Protein levels in the carotid artery of female rhesus macaques from juvenile to elderly age

Carotid artery tissue was taken from female rhesus macaques at four life stages: juvenile (about 3 years), young adult (7–8 years), middle-aged (14 years) and elderly (23–27 years). Each animal contributed one sample, so comparisons between stages are also comparisons between different individuals. Proteins were measured by label-free data-independent acquisition mass spectrometry as part of a survey of ageing across many tissues.

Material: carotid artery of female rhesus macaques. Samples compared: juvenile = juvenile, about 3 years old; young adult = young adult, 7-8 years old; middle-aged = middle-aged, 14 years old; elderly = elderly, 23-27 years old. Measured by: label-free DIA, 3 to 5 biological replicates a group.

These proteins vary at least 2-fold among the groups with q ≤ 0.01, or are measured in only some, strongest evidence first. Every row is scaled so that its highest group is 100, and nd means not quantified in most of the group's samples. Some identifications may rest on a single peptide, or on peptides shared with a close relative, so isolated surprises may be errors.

MFF (Mitochondrial fission factor): juvenile = 100, young adult = 5, middle-aged = 4, elderly = 4; APCS (Pentraxin family member): juvenile = 4, young adult = 9, middle-aged = 43, elderly = 100; TIMP3 (Metalloproteinase inhibitor 3): juvenile = 4, young adult = 7, middle-aged = 22, elderly = 100; COL8A1 (Collagen type VIII alpha 1 chain): juvenile = 7, young adult = 9, middle-aged = 46, elderly = 100; HTRA1 (Serine protease HTRA1): juvenile = 9, young adult = 22, middle-aged = 55, elderly = 100; WISP2 (CCN family member 5): juvenile = 15, young adult = 21, middle-aged = 81, elderly = 100; LTBP3 (Latent-transforming growth factor beta-binding protein 3): juvenile = 15, young adult = 24, middle-aged = 52, elderly = 100; LTBP1 (Latent transforming growth factor beta binding protein 1): juvenile = 18, young adult = 22, middle-aged = 70, elderly = 100; TGFB1 (Transforming growth factor beta): juvenile = 19, young adult = 21, middle-aged = 77, elderly = 100; EGK_17365 (Carbohydrate sulfotransferase): juvenile = 15, young adult = 23, middle-aged = 56, elderly = 100; CLU (Clusterin): juvenile = 21, young adult = 35, middle-aged = 87, elderly = 100.

Most proteins that vary climb steadily toward the elderly group, and they share an extracellular-matrix and TGF-beta signalling theme: TIMP3, collagen VIII alpha 1, HTRA1, the latent TGF-beta binding proteins LTBP1 and LTBP3, TGF-beta itself and clusterin. Serum amyloid P component (APCS) rises as steeply as any, alongside TIMP3. It is a plasma protein known to bind elastic fibres and build up in ageing vessel walls, although some of it may come from blood left in the tissue.